Liver proteome of Ldlr-deficient mice fed chow or high-fat diet for 3 or 6 months

Ldlr-deficient mice fed a high-fat diet develop marked hypercholesterolemia along with fatty liver, alongside their atherosclerosis. Livers from individual mice were collected after 3 or 6 months on regular chow or a high-fat diet and analysed as a total proteome. Dietary cholesterol reaching the liver normally shuts down the SREBP2-driven cholesterol synthesis pathway.

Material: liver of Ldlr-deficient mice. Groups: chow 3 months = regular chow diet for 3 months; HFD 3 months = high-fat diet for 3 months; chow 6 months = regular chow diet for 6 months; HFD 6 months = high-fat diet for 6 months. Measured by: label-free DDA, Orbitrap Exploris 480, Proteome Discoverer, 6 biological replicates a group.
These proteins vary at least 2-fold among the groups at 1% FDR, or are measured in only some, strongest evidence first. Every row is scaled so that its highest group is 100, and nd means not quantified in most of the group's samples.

NADPH-dependent 3-keto-steroid reductase Hsd3b5 (Hsd3b5) [Q61694]: chow 3 months = 100, HFD 3 months = 22, chow 6 months = 89, HFD 6 months = 2; Galectin-3 (Lgals3) [P16110]: chow 3 months = 3, HFD 3 months = 27, chow 6 months = 6, HFD 6 months = 100; Histone H1.1 (H1-1) [P43275]: chow 3 months = 5, HFD 3 months = 19, chow 6 months = 5, HFD 6 months = 100; Pterin-4-alpha-carbinolamine dehydratase (Pcbd1) [P61458]: chow 3 months = 18, HFD 3 months = 24, chow 6 months = 72, HFD 6 months = 100; Rho-related GTP-binding protein RhoG (Rhog) [P84096]: chow 3 months = 12, HFD 3 months = 54, chow 6 months = 3, HFD 6 months = 100; Alpha-1-antitrypsin 1-5 (Serpina1e) [Q00898]: chow 3 months = 100, HFD 3 months = 20, chow 6 months = 40, HFD 6 months = 2; Isopentenyl-diphosphate Delta-isomerase 1 (Idi1) [P58044]: chow 3 months = 82, HFD 3 months = 9, chow 6 months = 100, HFD 6 months = 4; Major urinary protein 5 (Mup8) [A2AKN8]: chow 3 months = 35, HFD 3 months = 9, chow 6 months = 100, HFD 6 months = 4; UDP-N-acetylhexosamine pyrophosphorylase-like protein 1 (Uap1l1) [Q3TW96]: chow 3 months = 7, HFD 3 months = 40, chow 6 months = 16, HFD 6 months = 100; Mevalonate kinase (Mvk) [Q3UEB4]: chow 3 months = 67, HFD 3 months = 16, chow 6 months = 100, HFD 6 months = 11; Macrophage-capping protein (Capg) [Q99LB4]: chow 3 months = 10, HFD 3 months = 68, chow 6 months = 10, HFD 6 months = 100; Lanosterol 14-alpha demethylase (Cyp51a1) [Q8K0C4]: chow 3 months = 76, HFD 3 months = 8, chow 6 months = 100, HFD 6 months = 8; Cyp4f15 protein (Cyp4f15) [Q8VCA4]: chow 3 months = 43, HFD 3 months = 100, chow 6 months = 78, HFD 6 months = 5; Sterol-4-alpha-carboxylate 3-dehydrogenase, decarboxylating (Nsdhl) [Q9R1J0]: chow 3 months = 97, HFD 3 months = 23, chow 6 months = 100, HFD 6 months = 12; Collagen alpha-1(XIV) chain (Col14a1) [Q80X19]: chow 3 months = 15, HFD 3 months = 36, chow 6 months = 19, HFD 6 months = 100; Pyruvate kinase PKM (Pkm) [P52480]: chow 3 months = 21, HFD 3 months = 54, chow 6 months = 22, HFD 6 months = 100; Major urinary protein 3 (Mup3) [P04939]: chow 3 months = 100, HFD 3 months = 13, chow 6 months = 44, HFD 6 months = 4.
SH3 domain-binding glutamic acid-rich-like protein 3 (Sh3bgrl3) [Q91VW3]: chow 3 months = 17, HFD 3 months = 79, chow 6 months = 23, HFD 6 months = 100; Annexin A1 (Anxa1) [P10107]: chow 3 months = 19, HFD 3 months = 59, chow 6 months = 23, HFD 6 months = 100; Solute carrier family 22, member 30 (Slc22a30) [Q96LX3]: chow 3 months = 100, HFD 3 months = 33, chow 6 months = 82, HFD 6 months = 25; Histone H1.5 (H1-5) [P43276]: chow 3 months = 16, HFD 3 months = 38, chow 6 months = 22, HFD 6 months = 100; Thymosin beta-4 (Tmsb4x) [P20065]: chow 3 months = 22, HFD 3 months = 64, chow 6 months = 26, HFD 6 months = 100; Annexin A2 (Anxa2) [P07356]: chow 3 months = 22, HFD 3 months = 55, chow 6 months = 26, HFD 6 months = 100; Coronin-1A (Coro1a) [O89053]: chow 3 months = 15, HFD 3 months = 47, chow 6 months = 27, HFD 6 months = 100; Thymosin beta-10 (Tmsb10) [A0A0N4SVF0]: chow 3 months = 17, HFD 3 months = 71, chow 6 months = 32, HFD 6 months = 100; Ras GTPase-activating-like protein IQGAP1 (Iqgap1) [Q9JKF1]: chow 3 months = 15, HFD 3 months = 45, chow 6 months = 15, HFD 6 months = 100; Serine (or cysteine) peptidase inhibitor, clade B, member 6a (Serpinb6a) [F8WIV2]: chow 3 months = 20, HFD 3 months = 18, chow 6 months = 5, HFD 6 months = 100; BTB/POZ domain-containing protein KCTD12 (Kctd12) [A0A0R4J2B2]: chow 3 months = 22, HFD 3 months = 70, chow 6 months = 26, HFD 6 months = 100; Retinoid-inducible serine carboxypeptidase (Scpep1) [Q920A5]: chow 3 months = 100, HFD 3 months = 19, chow 6 months = 47, HFD 6 months = 16; Synaptic vesicle membrane protein VAT-1 homolog (Vat1) [Q62465]: chow 3 months = 25, HFD 3 months = 58, chow 6 months = 33, HFD 6 months = 100; Neutral cholesterol ester hydrolase 1 (Nceh1) [Q8BYQ0]: chow 3 months = 11, HFD 3 months = 9, chow 6 months = 24, HFD 6 months = 100; Coactosin-like protein (Cotl1) [Q9CQI6]: chow 3 months = 27, HFD 3 months = 78, chow 6 months = 8, HFD 6 months = 100; Calpain-2 catalytic subunit (Capn2) [O08529]: chow 3 months = 43, HFD 3 months = 92, chow 6 months = 7, HFD 6 months = 100; Peroxisomal coenzyme A diphosphatase NUDT7 (Nudt7) [Q99P30]: chow 3 months = 100, HFD 3 months = 28, chow 6 months = 28, HFD 6 months = 12.
Guanylate-binding protein 2 (Gbp2) [Q9Z0E6]: chow 3 months = 25, HFD 3 months = 96, chow 6 months = 7, HFD 6 months = 100; Acyl-CoA desaturase 1 (Scd1) [P13516]: chow 3 months = 15, HFD 3 months = 71, chow 6 months = 21, HFD 6 months = 100; Integrin-associated protein (Cd47) [A0A2R8VI30]: chow 3 months = 100, HFD 3 months = 33, chow 6 months = 9, HFD 6 months = 11; Reticulon-4 (Rtn4) [Q99P72]: chow 3 months = 8, HFD 3 months = 33, chow 6 months = 13, HFD 6 months = 100; Apolipoprotein E (Apoe) [P08226]: chow 3 months = 30, HFD 3 months = 61, chow 6 months = 36, HFD 6 months = 100; Lymphocyte-specific protein 1 (Lsp1) [A2A6J7]: chow 3 months = 11, HFD 3 months = 50, chow 6 months = 14, HFD 6 months = 100; Armet protein (Manf) [Q80ZP8]: chow 3 months = 100, HFD 3 months = 28, chow 6 months = 21, HFD 6 months = 24; Large ribosomal subunit protein bL9m (Mrpl9) [Q99N94]: chow 3 months = 35, HFD 3 months = 100, chow 6 months = 8, HFD 6 months = 19; Very long chain fatty acid elongase 5 (Elovl5) [Q8BHI7]: chow 3 months = 16, HFD 3 months = 50, chow 6 months = 23, HFD 6 months = 100; Cytochrome P450 7B1 (Cyp7b1) [Q60991]: chow 3 months = 83, HFD 3 months = 14, chow 6 months = 100, HFD 6 months = 10; Persulfide dioxygenase ETHE1, mitochondrial (Ethe1) [Q9DCM0]: chow 3 months = 100, HFD 3 months = 46, chow 6 months = 70, HFD 6 months = 30; Farnesyl pyrophosphate synthase (Fdps) [Q920E5]: chow 3 months = 57, HFD 3 months = 22, chow 6 months = 100, HFD 6 months = 37; Histone H1.2 (H1-2) [P15864]: chow 3 months = 30, HFD 3 months = 38, chow 6 months = 35, HFD 6 months = 100; Selenium-binding protein 2 (Selenbp2) [A0A0R4J135]: chow 3 months = 100, HFD 3 months = 35, chow 6 months = 78, HFD 6 months = 18; Transcription elongation factor SPT5 (Supt5h) [O55201]: chow 3 months = 100, HFD 3 months = nd, chow 6 months = 17, HFD 6 months = 46; Unconventional myosin-Ic (Myo1c) [Q9WTI7]: chow 3 months = 100, HFD 3 months = 67, chow 6 months = 21, HFD 6 months = 27; Apolipoprotein A-IV (Apoa4) [P06728]: chow 3 months = 43, HFD 3 months = 100, chow 6 months = 21, HFD 6 months = 91.
Histone H1.3 (H1-3) [P43277]: chow 3 months = 24, HFD 3 months = 30, chow 6 months = 42, HFD 6 months = 100; Serpin H1 (Serpinh1) [P19324]: chow 3 months = 17, HFD 3 months = 51, chow 6 months = 28, HFD 6 months = 100; Perilipin-2 (Plin2) [P43883]: chow 3 months = 19, HFD 3 months = 75, chow 6 months = 31, HFD 6 months = 100; Retinol dehydrogenase 11 (Rdh11) [Q9R1R8]: chow 3 months = 63, HFD 3 months = 32, chow 6 months = 100, HFD 6 months = 26; Platelet glycoprotein 4 (Cd36) [Q08857]: chow 3 months = 19, HFD 3 months = 49, chow 6 months = 39, HFD 6 months = 100; Cytochrome P450 1A2 (Cyp1a2) [P00186]: chow 3 months = 89, HFD 3 months = 61, chow 6 months = 100, HFD 6 months = 43; Arylsulfatase B (Arsb) [A0A0R4J138]: chow 3 months = 100, HFD 3 months = 49, chow 6 months = 42, HFD 6 months = 18; Filamin-A (Flna) [Q8BTM8]: chow 3 months = 32, HFD 3 months = 72, chow 6 months = 51, HFD 6 months = 100; Transgelin-2 (Tagln2) [Q9WVA4]: chow 3 months = 38, HFD 3 months = 100, chow 6 months = 28, HFD 6 months = 89; RNA-binding protein 14 (Rbm14) [Q8C2Q3]: chow 3 months = 26, HFD 3 months = 100, chow 6 months = 15, HFD 6 months = 27; Cytochrome P450 3A11 (Cyp3a11) [Q64459]: chow 3 months = 100, HFD 3 months = 31, chow 6 months = 83, HFD 6 months = 47; Hydroxymethylglutaryl-CoA synthase, cytoplasmic (Hmgcs1) [Q8JZK9]: chow 3 months = 100, HFD 3 months = 15, chow 6 months = 93, HFD 6 months = 24; Apolipoprotein C-I (Apoc1) [P34928]: chow 3 months = 29, HFD 3 months = 56, chow 6 months = 57, HFD 6 months = 100; Cadherin-2 (Cdh2) [P15116]: chow 3 months = 48, HFD 3 months = 20, chow 6 months = 51, HFD 6 months = 100; DNA-(apurinic or apyrimidinic site) endonuclease (Apex1) [F6QA74]: chow 3 months = 61, HFD 3 months = 100, chow 6 months = 18, HFD 6 months = 32; Tubulin beta-2A chain (Tubb2a) [Q7TMM9]: chow 3 months = 38, HFD 3 months = 75, chow 6 months = 47, HFD 6 months = 100; Fatty acid synthase (Fasn) [P19096]: chow 3 months = 30, HFD 3 months = 60, chow 6 months = 44, HFD 6 months = 100.
Lysosomal alpha-glucosidase (Gaa) [P70699]: chow 3 months = 100, HFD 3 months = 38, chow 6 months = 81, HFD 6 months = 28; Vimentin (Vim) [P20152]: chow 3 months = 32, HFD 3 months = 51, chow 6 months = 32, HFD 6 months = 100; Fatty acid-binding protein, brain (Fabp7) [E9Q0H6]: chow 3 months = 15, HFD 3 months = 69, chow 6 months = 48, HFD 6 months = 100; NHL repeat-containing protein 2 (Nhlrc2) [Q8BZW8]: chow 3 months = 25, HFD 3 months = 100, chow 6 months = 12, HFD 6 months = 22; Pyrethroid hydrolase Ces2a (Ces2a) [Q8QZR3]: chow 3 months = 100, HFD 3 months = 45, chow 6 months = 82, HFD 6 months = 39; Myristoylated alanine-rich C-kinase substrate (Marcks) [P26645]: chow 3 months = 32, HFD 3 months = 41, chow 6 months = 18, HFD 6 months = 100; V-type proton ATPase subunit E 1 (Atp6v1e1) [P50518]: chow 3 months = 33, HFD 3 months = 100, chow 6 months = 59, HFD 6 months = 99; Ribonuclease T2-B (Rnaset2b) [A0A338P7E3]: chow 3 months = 100, HFD 3 months = 40, chow 6 months = 76, HFD 6 months = 25; Cytochrome P450 2C54 (Cyp2c54) [Q6XVG2]: chow 3 months = 92, HFD 3 months = 49, chow 6 months = 100, HFD 6 months = 28; Lumican (Lum) [P51885]: chow 3 months = 30, HFD 3 months = 63, chow 6 months = 65, HFD 6 months = 100; Cytochrome P450 4A12A (Cyp4a12a) [Q91WL5]: chow 3 months = 100, HFD 3 months = 46, chow 6 months = 77, HFD 6 months = 35; Hexokinase-3 (Hk3) [Q3TRM8]: chow 3 months = 31, HFD 3 months = 78, chow 6 months = 17, HFD 6 months = 100; Aldo-keto reductase family 1 member B1 (Akr1b1) [P45376]: chow 3 months = 29, HFD 3 months = 100, chow 6 months = 62, HFD 6 months = 98; Rho GDP-dissociation inhibitor 2 (Arhgdib) [Q61599]: chow 3 months = 36, HFD 3 months = 71, chow 6 months = 37, HFD 6 months = 100; Histone H1.4 (H1-4) [P43274]: chow 3 months = 38, HFD 3 months = 34, chow 6 months = 72, HFD 6 months = 100; Proteasome subunit beta type-10 (Psmb10) [O35955]: chow 3 months = 21, HFD 3 months = 79, chow 6 months = 39, HFD 6 months = 100; Creatine kinase B-type (Ckb) [Q04447]: chow 3 months = 26, HFD 3 months = 68, chow 6 months = 38, HFD 6 months = 100.
V-type proton ATPase subunit D (Atp6v1d) [P57746]: chow 3 months = 25, HFD 3 months = 74, chow 6 months = 51, HFD 6 months = 100; Glutathione S-transferase P 1 (Gstp1) [P19157]: chow 3 months = 100, HFD 3 months = 46, chow 6 months = 76, HFD 6 months = 28; Cytochrome P450 2C37 (Cyp2c37) [P56654]: chow 3 months = 100, HFD 3 months = 41, chow 6 months = 95, HFD 6 months = 36; Epidermal growth factor receptor (Egfr) [Q01279]: chow 3 months = 100, HFD 3 months = 47, chow 6 months = 94, HFD 6 months = 35; Cysteine-rich protein 2 (Crip2) [Q9DCT8]: chow 3 months = 22, HFD 3 months = 100, chow 6 months = 40, HFD 6 months = 25; Immunoglobulin heavy constant mu (Ighm) [A0A075B5P6]: chow 3 months = 23, HFD 3 months = 69, chow 6 months = 16, HFD 6 months = 100; Serine/arginine-rich-splicing factor 10 (Srsf10) [Q3TFP0]: chow 3 months = 72, HFD 3 months = 100, chow 6 months = 24, HFD 6 months = 38; Complement factor B (Cfb) [P04186]: chow 3 months = 83, HFD 3 months = 100, chow 6 months = 24, HFD 6 months = 70; Uricase (Uox) [P25688]: chow 3 months = 44, HFD 3 months = 45, chow 6 months = 51, HFD 6 months = 100; Gelsolin (Gsn) [P13020]: chow 3 months = 41, HFD 3 months = 100, chow 6 months = 19, HFD 6 months = 84; 2-amino-3-ketobutyrate coenzyme A ligase, mitochondrial (Gcat) [O88986]: chow 3 months = 100, HFD 3 months = 59, chow 6 months = 98, HFD 6 months = 38; Glycerol kinase (Gk) [Q64516]: chow 3 months = 45, HFD 3 months = 87, chow 6 months = 67, HFD 6 months = 100; Protein S100-A10 (S100a10) [P08207]: chow 3 months = 22, HFD 3 months = 56, chow 6 months = 33, HFD 6 months = 100; H-2 class I histocompatibility antigen, D-B alpha chain (H2-D1) [P01899]: chow 3 months = 41, HFD 3 months = 86, chow 6 months = 59, HFD 6 months = 100; Tapasin (Tapbp) [Q9R233]: chow 3 months = 39, HFD 3 months = 77, chow 6 months = 58, HFD 6 months = 100; Tropomyosin alpha-4 chain (Tpm4) [Q6IRU2]: chow 3 months = 41, HFD 3 months = 85, chow 6 months = 54, HFD 6 months = 100; Acylcarnitine hydrolase (Ces2c) [Q91WG0]: chow 3 months = 93, HFD 3 months = 58, chow 6 months = 100, HFD 6 months = 42.
Annexin A3 (Anxa3) [O35639]: chow 3 months = 34, HFD 3 months = 76, chow 6 months = 39, HFD 6 months = 100; Annexin A5 (Anxa5) [P48036]: chow 3 months = 43, HFD 3 months = 63, chow 6 months = 45, HFD 6 months = 100; Retinol-binding protein 1 (Rbp1) [Q00915]: chow 3 months = 34, HFD 3 months = 63, chow 6 months = 63, HFD 6 months = 100; Band 4.1-like protein 5 (Epb41l5) [Q8BGS1]: chow 3 months = 100, HFD 3 months = 29, chow 6 months = 51, HFD 6 months = 33; Cytochrome P450, family 2, subfamily c, polypeptide 67 (Cyp2c67) [Q569X9]: chow 3 months = 63, HFD 3 months = 33, chow 6 months = 100, HFD 6 months = 47; Complement component C8 alpha chain (C8a) [A2A998]: chow 3 months = 96, HFD 3 months = 100, chow 6 months = 29, HFD 6 months = 36; E3 ubiquitin-protein ligase RNF181 (Rnf181) [Q9CY62]: chow 3 months = 37, HFD 3 months = 87, chow 6 months = 59, HFD 6 months = 100; 3-ketoacyl-CoA thiolase B, peroxisomal (Acaa1b) [Q8VCH0]: chow 3 months = 34, HFD 3 months = 72, chow 6 months = 36, HFD 6 months = 100; Tryptophan--tRNA ligase, cytoplasmic (Wars1) [P32921]: chow 3 months = 54, HFD 3 months = 100, chow 6 months = 32, HFD 6 months = 85; Pro-cathepsin H (Ctsh) [P49935]: chow 3 months = 100, HFD 3 months = 85, chow 6 months = 32, HFD 6 months = 52; E3 ubiquitin-protein ligase DTX3L (Dtx3l) [Q3UIR3]: chow 3 months = 39, HFD 3 months = 63, chow 6 months = 99, HFD 6 months = 100; Cytochrome P450 2C29 (Cyp2c29) [Q64458]: chow 3 months = 100, HFD 3 months = 46, chow 6 months = 91, HFD 6 months = 40; Histone H4 (H4c1) [P62806]: chow 3 months = 38, HFD 3 months = 30, chow 6 months = 40, HFD 6 months = 100; Keratin, type I cytoskeletal 18 (Krt18) [P05784]: chow 3 months = 64, HFD 3 months = 41, chow 6 months = 49, HFD 6 months = 100; Peroxisomal succinyl-coenzyme A thioesterase (Acot4) [Q8BWN8]: chow 3 months = 28, HFD 3 months = 80, chow 6 months = 43, HFD 6 months = 100; H-2 class I histocompatibility antigen, K-B alpha chain (H2-K1) [P01901]: chow 3 months = 41, HFD 3 months = 78, chow 6 months = 61, HFD 6 months = 100; Serine protease inhibitor A3K (Serpina3k) [A0A0R4J0I1]: chow 3 months = 100, HFD 3 months = 43, chow 6 months = 57, HFD 6 months = 25.
All-trans-retinol 13,14-reductase (Retsat) [H3BJ51]: chow 3 months = 100, HFD 3 months = 62, chow 6 months = 74, HFD 6 months = 39; Kynurenine/alpha-aminoadipate aminotransferase, mitochondrial (Aadat) [Q9WVM8]: chow 3 months = 87, HFD 3 months = 62, chow 6 months = 100, HFD 6 months = 32; Transport and Golgi organization protein 1 homolog (Mia3) [Q8BI84]: chow 3 months = 100, HFD 3 months = 25, chow 6 months = 26, HFD 6 months = 71; Sulfotransferase 2A8 (Sult2a8) [Q8BGL3]: chow 3 months = 100, HFD 3 months = 50, chow 6 months = 92, HFD 6 months = 31; Protein-glutamine gamma-glutamyltransferase 2 (Tgm2) [P21981]: chow 3 months = 47, HFD 3 months = 91, chow 6 months = 44, HFD 6 months = 100; Early endosome antigen 1 (Eea1) [Q8BL66]: chow 3 months = 96, HFD 3 months = 100, chow 6 months = 28, HFD 6 months = 25; Cytochrome P450 4V2 (Cyp4v2) [Q9DBW0]: chow 3 months = 100, HFD 3 months = 35, chow 6 months = 57, HFD 6 months = 26; Aldehyde oxidase 3 (Aox3) [G3X982]: chow 3 months = 100, HFD 3 months = 61, chow 6 months = 80, HFD 6 months = 47; V-type proton ATPase subunit G 1 (Atp6v1g1) [Q9CR51]: chow 3 months = 35, HFD 3 months = 87, chow 6 months = 47, HFD 6 months = 100; Cathepsin D (Ctsd) [P18242]: chow 3 months = 43, HFD 3 months = 71, chow 6 months = 30, HFD 6 months = 100; Vinculin (Vcl) [Q64727]: chow 3 months = 46, HFD 3 months = 83, chow 6 months = 74, HFD 6 months = 100; von Willebrand factor A domain-containing protein 5A (Vwa5a) [Q99KC8]: chow 3 months = 47, HFD 3 months = 88, chow 6 months = 69, HFD 6 months = 100; Protein CREG1 (Creg1) [O88668]: chow 3 months = 85, HFD 3 months = 47, chow 6 months = 100, HFD 6 months = 47; Prolargin (Prelp) [Q9JK53]: chow 3 months = 32, HFD 3 months = 39, chow 6 months = 33, HFD 6 months = 100; Nucleoprotein TPR (Tpr) [Q7M739]: chow 3 months = 59, HFD 3 months = 100, chow 6 months = 27, HFD 6 months = 80; Peroxisomal 2,4-dienoyl-CoA reductase [(3E)-enoyl-CoA-producing] (Decr2) [Q9WV68]: chow 3 months = 49, HFD 3 months = 71, chow 6 months = 60, HFD 6 months = 100; Protein transport protein Sec16A (Sec16a) [E9QAT4]: chow 3 months = 49, HFD 3 months = 100, chow 6 months = 35, HFD 6 months = 31.
Thioredoxin (Txn) [P10639]: chow 3 months = 45, HFD 3 months = 77, chow 6 months = 86, HFD 6 months = 100; Cytochrome P450 2C70 (Cyp2c70) [Q91W64]: chow 3 months = 76, HFD 3 months = 53, chow 6 months = 100, HFD 6 months = 40; Eukaryotic translation initiation factor 5A (Eif5a) [A0A0A0MQM0]: chow 3 months = 100, HFD 3 months = 58, chow 6 months = 49, HFD 6 months = 45; Nucleoside diphosphate kinase A (Nme1) [P15532]: chow 3 months = 100, HFD 3 months = 52, chow 6 months = 43, HFD 6 months = 35; Major urinary protein 1 (Mup22) [Q4FZE8]: chow 3 months = 43, HFD 3 months = 35, chow 6 months = 100, HFD 6 months = 33; Beta-mannosidase (Manba) [A0A0R4J092]: chow 3 months = 100, HFD 3 months = 35, chow 6 months = 71, HFD 6 months = 40; UDP-glucuronosyltransferase (Ugt2b1) [Q8R084]: chow 3 months = 100, HFD 3 months = 58, chow 6 months = 69, HFD 6 months = 44; Cytochrome P450 2C50 (Cyp2c50) [Q91X77]: chow 3 months = 100, HFD 3 months = 55, chow 6 months = 89, HFD 6 months = 43; Macrophage mannose receptor 1 (Mrc1) [Q61830]: chow 3 months = 42, HFD 3 months = 85, chow 6 months = 46, HFD 6 months = 100; Cytochrome P450 2C44 (Cyp2c23) [E9Q5K4]: chow 3 months = 100, HFD 3 months = 40, chow 6 months = 63, HFD 6 months = 36; Cytosolic non-specific dipeptidase (Cndp2) [Q9D1A2]: chow 3 months = 49, HFD 3 months = 93, chow 6 months = 68, HFD 6 months = 100; Pirin (Pir) [Q9D711]: chow 3 months = 100, HFD 3 months = 32, chow 6 months = 64, HFD 6 months = 34; Translocation protein SEC63 homolog (Sec63) [Q8VHE0]: chow 3 months = 100, HFD 3 months = 59, chow 6 months = 40, HFD 6 months = 44; Tartrate-resistant acid phosphatase type 5 (Acp5) [Q05117]: chow 3 months = 85, HFD 3 months = 32, chow 6 months = 100, HFD 6 months = 45; Acyl-CoA (8-3)-desaturase (Fads1) [Q920L1]: chow 3 months = 43, HFD 3 months = 58, chow 6 months = 69, HFD 6 months = 100; Histamine N-methyltransferase (Hnmt) [Q91VF2]: chow 3 months = 46, HFD 3 months = 94, chow 6 months = 46, HFD 6 months = 100; Phospholysine phosphohistidine inorganic pyrophosphate phosphatase (Lhpp) [Q9D7I5]: chow 3 months = 32, HFD 3 months = 35, chow 6 months = 35, HFD 6 months = 100.
Beta-hexosaminidase subunit alpha (Hexa) [P29416]: chow 3 months = 64, HFD 3 months = 54, chow 6 months = 100, HFD 6 months = 41; 14-3-3 protein eta (Ywhah) [P68510]: chow 3 months = 46, HFD 3 months = 100, chow 6 months = 58, HFD 6 months = 95; Desmin (Des) [P31001]: chow 3 months = 37, HFD 3 months = 100, chow 6 months = 34, HFD 6 months = 88; Myb-binding protein 1A (Mybbp1a) [Q7TPV4]: chow 3 months = 100, HFD 3 months = 62, chow 6 months = 87, HFD 6 months = 47; Molybdenum cofactor biosynthesis protein 1 (Mocs1) [Q5RKZ7]: chow 3 months = 100, HFD 3 months = 56, chow 6 months = 81, HFD 6 months = 37; Tubulin beta-6 chain (Tubb6) [Q922F4]: chow 3 months = 52, HFD 3 months = 39, chow 6 months = 41, HFD 6 months = 100; Peroxisomal bifunctional enzyme (Ehhadh) [Q9DBM2]: chow 3 months = 48, HFD 3 months = 67, chow 6 months = 49, HFD 6 months = 100; Sorbin and SH3 domain-containing protein 1 (Sorbs1) [D3Z5J3]: chow 3 months = 40, HFD 3 months = 89, chow 6 months = 73, HFD 6 months = 100; Protein disulfide-isomerase A5 (Pdia5) [Q921X9]: chow 3 months = 100, HFD 3 months = 62, chow 6 months = 77, HFD 6 months = 49; Glycine N-acyltransferase-like protein Keg1 (Keg1) [Q9DCY0]: chow 3 months = 100, HFD 3 months = 64, chow 6 months = 78, HFD 6 months = 39; Zyxin (Zyx) [Q62523]: chow 3 months = 35, HFD 3 months = 91, chow 6 months = 46, HFD 6 months = 100; Superoxide dismutase [Cu-Zn] (Sod1) [P08228]: chow 3 months = 100, HFD 3 months = 45, chow 6 months = 62, HFD 6 months = 68; Palmitoyl-protein thioesterase 1 (Ppt1) [O88531]: chow 3 months = 56, HFD 3 months = 100, chow 6 months = 39, HFD 6 months = 96; 6-pyruvoyl tetrahydrobiopterin synthase (Pts) [A0A1L1SRN0]: chow 3 months = 35, HFD 3 months = 88, chow 6 months = 100, HFD 6 months = 93; Large ribosomal subunit protein uL10 (Rplp0) [P14869]: chow 3 months = 100, HFD 3 months = 78, chow 6 months = 54, HFD 6 months = 46; Pyruvate kinase (Pklr) [E9Q509]: chow 3 months = 48, HFD 3 months = 92, chow 6 months = 56, HFD 6 months = 100; Hexokinase-4 (Gck) [P52792]: chow 3 months = 39, HFD 3 months = 78, chow 6 months = 42, HFD 6 months = 100.
ADP-ribosylation factor-like protein 8B (Arl8b) [Q9CQW2]: chow 3 months = 45, HFD 3 months = 79, chow 6 months = 79, HFD 6 months = 100; Synaptojanin-2-binding protein (Synj2bp) [Q9D6K5]: chow 3 months = 100, HFD 3 months = 46, chow 6 months = 53, HFD 6 months = 42; Histone-binding protein RBBP7 (Rbbp7) [Q60973]: chow 3 months = 54, HFD 3 months = 37, chow 6 months = 64, HFD 6 months = 100; Dehydrogenase/reductase SDR family member 7 (Dhrs7) [A0A1Y7VN19]: chow 3 months = 39, HFD 3 months = 64, chow 6 months = 48, HFD 6 months = 100; Plastin-2 (Lcp1) [Q61233]: chow 3 months = 68, HFD 3 months = 81, chow 6 months = 43, HFD 6 months = 100; Vasodilator-stimulated phosphoprotein (Vasp) [P70460]: chow 3 months = 40, HFD 3 months = 74, chow 6 months = 61, HFD 6 months = 100; AHNAK nucleoprotein (desmoyokin) (Ahnak) [E9Q616]: chow 3 months = 97, HFD 3 months = 100, chow 6 months = 50, HFD 6 months = 93; N-acetylglucosamine-6-sulfatase (Gns) [Q8BFR4]: chow 3 months = 43, HFD 3 months = 73, chow 6 months = 65, HFD 6 months = 100; Host cell factor 1 (Hcfc1) [Q61191]: chow 3 months = 58, HFD 3 months = 91, chow 6 months = 45, HFD 6 months = 100; Histone H2A type 2-A (Hist2h2aa1) [Q6GSS7]: chow 3 months = 44, HFD 3 months = 41, chow 6 months = 43, HFD 6 months = 100; Cytochrome P450 (Cyp2a5) [Q91X75]: chow 3 months = 100, HFD 3 months = 46, chow 6 months = 93, HFD 6 months = 63; Signal recognition particle subunit SRP68 (Srp68) [Q8BMA6]: chow 3 months = 100, HFD 3 months = 91, chow 6 months = 44, HFD 6 months = 85; Translationally-controlled tumor protein (Tpt1) [P63028]: chow 3 months = 100, HFD 3 months = 54, chow 6 months = 50, HFD 6 months = 48; RuvB-like 2 (Ruvbl2) [Q9WTM5]: chow 3 months = 100, HFD 3 months = 61, chow 6 months = 98, HFD 6 months = 44; Phosphoacetylglucosamine mutase (Pgm3) [Q9CYR6]: chow 3 months = 50, HFD 3 months = 92, chow 6 months = 58, HFD 6 months = 100; Tropomyosin alpha-1 chain (Tpm1) [G5E8R2]: chow 3 months = 48, HFD 3 months = 83, chow 6 months = 50, HFD 6 months = 100; Steryl-sulfatase (Sts) [P50427]: chow 3 months = 48, HFD 3 months = 100, chow 6 months = 51, HFD 6 months = 99.
Actin-related protein 2/3 complex subunit 5-like protein (Arpc5l) [Q9D898]: chow 3 months = 100, HFD 3 months = 55, chow 6 months = 61, HFD 6 months = 45; Inter-alpha-trypsin inhibitor heavy chain H2 (Itih2) [Q61703]: chow 3 months = 94, HFD 3 months = 100, chow 6 months = 45, HFD 6 months = 93; 6-phosphofructo-2-kinase/fructose-2,6-bisphosphatase 1 (Pfkfb1) [P70266]: chow 3 months = 48, HFD 3 months = 75, chow 6 months = 71, HFD 6 months = 100; Aldehyde oxidase 1 (Aox1) [G3X8P9]: chow 3 months = 100, HFD 3 months = 49, chow 6 months = 78, HFD 6 months = 99.

Enzymes of cholesterol biosynthesis, namely Idi1, mevalonate kinase, Cyp51a1 and Nsdhl, are high on chow and much lower at both high-fat time points, as expected when dietary cholesterol suppresses sterol synthesis. At 6 months of high-fat feeding, galectin-3, Capg, coronin-1A, the annexins and the thymosins peak, which points to infiltrating macrophages and other immune cells in the fatty liver. Hsd3b5 and major urinary proteins, which are male-biased liver products known to fall in metabolic liver disease, are lowest on high-fat diet.